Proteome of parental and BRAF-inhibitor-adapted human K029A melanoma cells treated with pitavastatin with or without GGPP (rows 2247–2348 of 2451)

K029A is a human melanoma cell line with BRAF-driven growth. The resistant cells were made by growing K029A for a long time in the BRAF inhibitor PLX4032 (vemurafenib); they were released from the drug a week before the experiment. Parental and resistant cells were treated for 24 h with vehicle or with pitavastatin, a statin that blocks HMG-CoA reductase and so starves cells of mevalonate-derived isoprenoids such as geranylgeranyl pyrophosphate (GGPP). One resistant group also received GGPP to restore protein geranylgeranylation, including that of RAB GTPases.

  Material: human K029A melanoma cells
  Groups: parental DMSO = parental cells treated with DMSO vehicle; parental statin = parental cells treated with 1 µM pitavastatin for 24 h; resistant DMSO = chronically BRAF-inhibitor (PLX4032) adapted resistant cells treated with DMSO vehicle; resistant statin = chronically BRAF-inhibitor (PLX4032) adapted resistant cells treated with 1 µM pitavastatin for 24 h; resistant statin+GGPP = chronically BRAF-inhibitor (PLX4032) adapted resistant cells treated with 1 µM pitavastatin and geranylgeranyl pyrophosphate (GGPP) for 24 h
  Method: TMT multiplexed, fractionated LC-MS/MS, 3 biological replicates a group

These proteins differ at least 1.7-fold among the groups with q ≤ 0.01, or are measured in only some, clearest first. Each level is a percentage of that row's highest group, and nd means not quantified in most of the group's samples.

TACO1 (Translational activator of cytochrome c oxidase 1): parental DMSO = 100, parental statin = 66, resistant DMSO = 41, resistant statin = 58, resistant statin+GGPP = 61; MIS18A (Protein Mis18-alpha): parental DMSO = 89, parental statin = 85, resistant DMSO = 89, resistant statin = 52, resistant statin+GGPP = 100; B4GALT7 (Beta-1,4-galactosyltransferase 7): parental DMSO = 43, parental statin = 51, resistant DMSO = 76, resistant statin = 100, resistant statin+GGPP = 75; CHST10 (Carbohydrate sulfotransferase 10): parental DMSO = 93, parental statin = 100, resistant DMSO = 65, resistant statin = 52, resistant statin+GGPP = 58; RAB3B (Ras-related protein Rab-3B): parental DMSO = 49, parental statin = 66, resistant DMSO = 100, resistant statin = 74, resistant statin+GGPP = 94; DPY30 (Protein dpy-30 homolog): parental DMSO = 62, parental statin = 68, resistant DMSO = 50, resistant statin = 92, resistant statin+GGPP = 100; RAB5B (Ras-related protein Rab-5B): parental DMSO = 100, parental statin = 97, resistant DMSO = 60, resistant statin = 70, resistant statin+GGPP = 56; EAF1 (ELL-associated factor 1): parental DMSO = 63, parental statin = 55, resistant DMSO = 100, resistant statin = 90, resistant statin+GGPP = 97; MTMR9 (Myotubularin-related protein 9): parental DMSO = 60, parental statin = 57, resistant DMSO = 97, resistant statin = 97, resistant statin+GGPP = 100; CLN5 (Ceroid-lipofuscinosis neuronal protein 5): parental DMSO = 100, parental statin = 94, resistant DMSO = 68, resistant statin = 61, resistant statin+GGPP = 58; IL1RAP (Interleukin-1 receptor accessory protein): parental DMSO = 85, parental statin = 100, resistant DMSO = 47, resistant statin = 59, resistant statin+GGPP = 52; RIC8B (Synembryn-B): parental DMSO = 53, parental statin = 57, resistant DMSO = 98, resistant statin = 89, resistant statin+GGPP = 100; UTP23 (rRNA-processing protein UTP23 homolog): parental DMSO = 55, parental statin = 57, resistant DMSO = 100, resistant statin = 87, resistant statin+GGPP = 86; NOCT (Nocturnin): parental DMSO = 55, parental statin = 52, resistant DMSO = 100, resistant statin = 84, resistant statin+GGPP = 78; TUB (Tubby protein homolog): parental DMSO = 100, parental statin = 97, resistant DMSO = 49, resistant statin = 55, resistant statin+GGPP = 49; LSM11 (U7 snRNA-associated Sm-like protein LSm11): parental DMSO = 54, parental statin = 62, resistant DMSO = 100, resistant statin = 94, resistant statin+GGPP = 98; HAUS8 (HAUS augmin-like complex subunit 8): parental DMSO = 67, parental statin = 57, resistant DMSO = 100, resistant statin = 79, resistant statin+GGPP = 91; MAGEA3 (Melanoma-associated antigen 3): parental DMSO = 52, parental statin = 59, resistant DMSO = 96, resistant statin = 64, resistant statin+GGPP = 100; FBXL20 (F-box and leucine-rich repeat protein 20, isoform CRA_a): parental DMSO = 100, parental statin = 78, resistant DMSO = 77, resistant statin = 52, resistant statin+GGPP = 78; TOP3A (DNA topoisomerase 3-alpha): parental DMSO = 53, parental statin = 56, resistant DMSO = 95, resistant statin = 87, resistant statin+GGPP = 100; TAF1C (TATA box-binding protein-associated factor RNA polymerase I subunit C): parental DMSO = 55, parental statin = 57, resistant DMSO = 100, resistant statin = 92, resistant statin+GGPP = 92; MUL1 (Mitochondrial ubiquitin ligase activator of NFKB 1): parental DMSO = 97, parental statin = 100, resistant DMSO = 56, resistant statin = 56, resistant statin+GGPP = 60; TULP3 (Tubby-related protein 3): parental DMSO = 93, parental statin = 100, resistant DMSO = 55, resistant statin = 66, resistant statin+GGPP = 56; KAT2A (Histone acetyltransferase KAT2A): parental DMSO = 56, parental statin = 57, resistant DMSO = 97, resistant statin = 82, resistant statin+GGPP = 100; EAPP (E2F-associated phosphoprotein): parental DMSO = 53, parental statin = 59, resistant DMSO = 88, resistant statin = 98, resistant statin+GGPP = 100; CEP44 (Centrosomal protein of 44 kDa): parental DMSO = 60, parental statin = 55, resistant DMSO = 100, resistant statin = 91, resistant statin+GGPP = 96; TMEM205 (Transmembrane protein 205): parental DMSO = 50, parental statin = 58, resistant DMSO = 77, resistant statin = 100, resistant statin+GGPP = 75; B3GAT3 (Galactosylgalactosylxylosylprotein 3-beta-glucuronosyltransferase 3): parental DMSO = 100, parental statin = 100, resistant DMSO = 55, resistant statin = 60, resistant statin+GGPP = 55.
TMEM109 (Voltage-gated monoatomic cation channel TMEM109): parental DMSO = 56, parental statin = 61, resistant DMSO = 100, resistant statin = 97, resistant statin+GGPP = 99; SRGAP1 (SLIT-ROBO Rho GTPase-activating protein 1): parental DMSO = 100, parental statin = 100, resistant DMSO = 74, resistant statin = 56, resistant statin+GGPP = 74; UGGT2 (UDP-glucose:glycoprotein glucosyltransferase 2): parental DMSO = 50, parental statin = 63, resistant DMSO = 79, resistant statin = 100, resistant statin+GGPP = 81; TMBIM1 (Protein lifeguard 3): parental DMSO = 100, parental statin = 85, resistant DMSO = 55, resistant statin = 66, resistant statin+GGPP = 55; HYCC1 (Hyccin): parental DMSO = 87, parental statin = 100, resistant DMSO = 45, resistant statin = 47, resistant statin+GGPP = 47; NDUFB8 (NADH dehydrogenase [ubiquinone] 1 beta subcomplex subunit 8, mitochondrial): parental DMSO = 61, parental statin = 58, resistant DMSO = 85, resistant statin = 100, resistant statin+GGPP = 95; DNAJB6 (DnaJ homolog subfamily B member 6): parental DMSO = 57, parental statin = 57, resistant DMSO = 86, resistant statin = 82, resistant statin+GGPP = 100; RASSF7 (Ras association domain-containing protein 7): parental DMSO = 93, parental statin = 100, resistant DMSO = 56, resistant statin = 55, resistant statin+GGPP = 53; ESCO1 (N-acetyltransferase ESCO1): parental DMSO = 95, parental statin = 100, resistant DMSO = 50, resistant statin = 58, resistant statin+GGPP = 52; TEAD1 (Transcriptional enhancer factor TEF-1): parental DMSO = 100, parental statin = 100, resistant DMSO = 50, resistant statin = 54, resistant statin+GGPP = 50; C18orf32 (UPF0729 protein C18orf32): parental DMSO = 90, parental statin = 100, resistant DMSO = 57, resistant statin = 56, resistant statin+GGPP = 55; RANBP9 (Ran-binding protein 9): parental DMSO = 100, parental statin = 86, resistant DMSO = 53, resistant statin = 55, resistant statin+GGPP = 55; GALT (Galactose-1-phosphate uridylyltransferase): parental DMSO = 100, parental statin = 95, resistant DMSO = 61, resistant statin = 59, resistant statin+GGPP = 52; REPIN1 (DNA-binding protein REPIN1): parental DMSO = 53, parental statin = 52, resistant DMSO = 100, resistant statin = 84, resistant statin+GGPP = 90; GAB1 (GRB2-associated-binding protein 1): parental DMSO = 100, parental statin = 98, resistant DMSO = 52, resistant statin = 68, resistant statin+GGPP = 56; EDEM3 (ER degradation-enhancing alpha-mannosidase-like protein 3): parental DMSO = 56, parental statin = 61, resistant DMSO = 74, resistant statin = 100, resistant statin+GGPP = 77; CDC25C (M-phase inducer phosphatase 3): parental DMSO = 69, parental statin = 64, resistant DMSO = 100, resistant statin = 56, resistant statin+GGPP = 83; PKD2 (Polycystin-2): parental DMSO = 95, parental statin = 100, resistant DMSO = 57, resistant statin = 65, resistant statin+GGPP = 59; CENPU (Centromere protein U): parental DMSO = 100, parental statin = 93, resistant DMSO = 87, resistant statin = 51, resistant statin+GGPP = 82; TMEM165 (Putative divalent cation/proton antiporter TMEM165): parental DMSO = 52, parental statin = 56, resistant DMSO = 85, resistant statin = 100, resistant statin+GGPP = 88; CCDC97 (Coiled-coil domain-containing protein 97): parental DMSO = 59, parental statin = 56, resistant DMSO = 80, resistant statin = 80, resistant statin+GGPP = 100; STAT5B (Signal transducer and activator of transcription 5B): parental DMSO = 100, parental statin = 89, resistant DMSO = 54, resistant statin = 54, resistant statin+GGPP = 58; ISG20 (Interferon-stimulated gene 20 kDa protein): parental DMSO = 57, parental statin = 60, resistant DMSO = 100, resistant statin = 96, resistant statin+GGPP = 91; PTMA (Prothymosin alpha): parental DMSO = 74, parental statin = 57, resistant DMSO = 67, resistant statin = 100, resistant statin+GGPP = 74; AGTRAP (Type-1 angiotensin II receptor-associated protein): parental DMSO = 100, parental statin = 96, resistant DMSO = 56, resistant statin = 59, resistant statin+GGPP = 58; CDKN1B (Cyclin-dependent kinase inhibitor 1B): parental DMSO = 88, parental statin = 100, resistant DMSO = 46, resistant statin = 86, resistant statin+GGPP = 65; TMED10 (Transmembrane emp24 domain-containing protein 10): parental DMSO = 99, parental statin = 100, resistant DMSO = 55, resistant statin = 56, resistant statin+GGPP = 56; FLCN (Folliculin): parental DMSO = 91, parental statin = 100, resistant DMSO = 68, resistant statin = 52, resistant statin+GGPP = 58.
C1D (Nuclear nucleic acid-binding protein C1D): parental DMSO = 54, parental statin = 58, resistant DMSO = 100, resistant statin = 85, resistant statin+GGPP = 82; SFXN2 (Sideroflexin-2): parental DMSO = 50, parental statin = 43, resistant DMSO = 89, resistant statin = 100, resistant statin+GGPP = 92; H7BYZ3 (EF-hand domain-containing protein): parental DMSO = 56, parental statin = 51, resistant DMSO = 52, resistant statin = 74, resistant statin+GGPP = 100; EMC10 (ER membrane protein complex subunit 10): parental DMSO = 100, parental statin = 99, resistant DMSO = 54, resistant statin = 76, resistant statin+GGPP = 58; TSPAN9 (Tetraspanin): parental DMSO = 83, parental statin = 100, resistant DMSO = 49, resistant statin = 65, resistant statin+GGPP = 50; RIOK3 (Serine/threonine-protein kinase RIO3): parental DMSO = 61, parental statin = 57, resistant DMSO = 90, resistant statin = 100, resistant statin+GGPP = 84; VARS2 (Valine--tRNA ligase, mitochondrial): parental DMSO = 100, parental statin = 99, resistant DMSO = 56, resistant statin = 65, resistant statin+GGPP = 62; BLM (RecQ-like DNA helicase BLM): parental DMSO = 100, parental statin = 100, resistant DMSO = 72, resistant statin = 55, resistant statin+GGPP = 72; SNX8 (Sorting nexin-8): parental DMSO = 100, parental statin = 94, resistant DMSO = 58, resistant statin = 46, resistant statin+GGPP = 62; HAPSTR1 (HUWE1-associated protein modifying stress responses 1): parental DMSO = 51, parental statin = 56, resistant DMSO = 100, resistant statin = 92, resistant statin+GGPP = 90; TCP11L1 (T-complex protein 11-like protein 1): parental DMSO = 59, parental statin = 58, resistant DMSO = 89, resistant statin = 100, resistant statin+GGPP = 90; ATP6AP1 (V-type proton ATPase subunit S1): parental DMSO = 100, parental statin = 95, resistant DMSO = 53, resistant statin = 58, resistant statin+GGPP = 52; ATP2B4 (Plasma membrane calcium-transporting ATPase 4): parental DMSO = 65, parental statin = 72, resistant DMSO = 57, resistant statin = 100, resistant statin+GGPP = 60; DDHD2 (Triacylglycerol hydrolase DDHD2): parental DMSO = 91, parental statin = 100, resistant DMSO = 62, resistant statin = 55, resistant statin+GGPP = 59; BRD1 (Bromodomain-containing protein 1): parental DMSO = 100, parental statin = 99, resistant DMSO = 46, resistant statin = 59, resistant statin+GGPP = 53; IPPK (Inositol-pentakisphosphate 2-kinase): parental DMSO = 57, parental statin = 57, resistant DMSO = 100, resistant statin = 67, resistant statin+GGPP = 92; DCUN1D4 (DCN1-like protein 4): parental DMSO = 55, parental statin = 57, resistant DMSO = 100, resistant statin = 93, resistant statin+GGPP = 92; DIP2C (Disco-interacting protein 2 homolog C): parental DMSO = 95, parental statin = 100, resistant DMSO = 44, resistant statin = 62, resistant statin+GGPP = 61; CLN6 (Ceroid-lipofuscinosis neuronal protein 6): parental DMSO = 100, parental statin = 88, resistant DMSO = 53, resistant statin = 57, resistant statin+GGPP = 60; YAE1 (Protein YAE1 homolog): parental DMSO = 58, parental statin = 52, resistant DMSO = 100, resistant statin = 74, resistant statin+GGPP = 98; ALKBH3 (Alpha-ketoglutarate-dependent dioxygenase alkB homolog 3): parental DMSO = 100, parental statin = 98, resistant DMSO = 66, resistant statin = 56, resistant statin+GGPP = 62; ZDHHC2 (Palmitoyltransferase ZDHHC2): parental DMSO = 87, parental statin = 100, resistant DMSO = 57, resistant statin = 79, resistant statin+GGPP = 61; CTNNAL1 (Alpha-catulin): parental DMSO = 100, parental statin = 97, resistant DMSO = 92, resistant statin = 57, resistant statin+GGPP = 99; ARRB2 (Beta-arrestin-2): parental DMSO = 49, parental statin = 51, resistant DMSO = 94, resistant statin = 87, resistant statin+GGPP = 100; PET100 (Protein PET100 homolog, mitochondrial): parental DMSO = 61, parental statin = 54, resistant DMSO = 100, resistant statin = 86, resistant statin+GGPP = 60; SERGEF (Secretion-regulating guanine nucleotide exchange factor): parental DMSO = 98, parental statin = 100, resistant DMSO = 53, resistant statin = 60, resistant statin+GGPP = 58; RCHY1 (RING finger and CHY zinc finger domain-containing protein 1): parental DMSO = 100, parental statin = 94, resistant DMSO = 49, resistant statin = 53, resistant statin+GGPP = 55; SSNA1 (Microtubule nucleation factor SSNA1): parental DMSO = 57, parental statin = 57, resistant DMSO = 83, resistant statin = 79, resistant statin+GGPP = 100.
BIRC2 (Baculoviral IAP repeat-containing protein 2): parental DMSO = 56, parental statin = 62, resistant DMSO = 100, resistant statin = 85, resistant statin+GGPP = 93; VAMP3 (Vesicle-associated membrane protein 3): parental DMSO = 94, parental statin = 100, resistant DMSO = 57, resistant statin = 63, resistant statin+GGPP = 56; GDAP2 (Ganglioside-induced differentiation-associated protein 2): parental DMSO = 89, parental statin = 100, resistant DMSO = 47, resistant statin = 46, resistant statin+GGPP = 50; SZT2 (KICSTOR complex protein SZT2): parental DMSO = 100, parental statin = 98, resistant DMSO = 53, resistant statin = 62, resistant statin+GGPP = 55; ZBTB9 (Zinc finger and BTB domain-containing protein 9): parental DMSO = 96, parental statin = 100, resistant DMSO = 61, resistant statin = 56, resistant statin+GGPP = 61; ESS2 (Splicing factor ESS-2 homolog): parental DMSO = 100, parental statin = 97, resistant DMSO = 70, resistant statin = 53, resistant statin+GGPP = 65; TMA7 (Translation machinery-associated protein 7): parental DMSO = 90, parental statin = 100, resistant DMSO = 64, resistant statin = 57, resistant statin+GGPP = 74; NAF1 (H/ACA ribonucleoprotein complex non-core subunit NAF1): parental DMSO = 58, parental statin = 57, resistant DMSO = 100, resistant statin = 76, resistant statin+GGPP = 88; NUDT6 (Nucleoside diphosphate-linked moiety X motif 6): parental DMSO = 92, parental statin = 100, resistant DMSO = 46, resistant statin = 54, resistant statin+GGPP = 51; FUCA2 (Plasma alpha-L-fucosidase): parental DMSO = 97, parental statin = 100, resistant DMSO = 65, resistant statin = 57, resistant statin+GGPP = 64; RP2 (Protein XRP2): parental DMSO = 92, parental statin = 100, resistant DMSO = 61, resistant statin = 79, resistant statin+GGPP = 55; NDUFAF3 (NADH dehydrogenase [ubiquinone] 1 alpha subcomplex assembly factor 3): parental DMSO = 94, parental statin = 100, resistant DMSO = 49, resistant statin = 64, resistant statin+GGPP = 58; CUL9 (Cullin-9): parental DMSO = 100, parental statin = 94, resistant DMSO = 57, resistant statin = 66, resistant statin+GGPP = 59; GFER (FAD-linked sulfhydryl oxidase ALR): parental DMSO = 63, parental statin = 57, resistant DMSO = 97, resistant statin = 98, resistant statin+GGPP = 100; PIP4P1 (Type 1 phosphatidylinositol 4,5-bisphosphate 4-phosphatase): parental DMSO = 94, parental statin = 100, resistant DMSO = 57, resistant statin = 66, resistant statin+GGPP = 64; FER (Tyrosine-protein kinase Fer): parental DMSO = 100, parental statin = 99, resistant DMSO = 56, resistant statin = 70, resistant statin+GGPP = 62; CGN (Cingulin): parental DMSO = 93, parental statin = 100, resistant DMSO = 63, resistant statin = 53, resistant statin+GGPP = 65; TRAPPC2L (Trafficking protein particle complex subunit 2-like protein): parental DMSO = 100, parental statin = 99, resistant DMSO = 59, resistant statin = 56, resistant statin+GGPP = 66.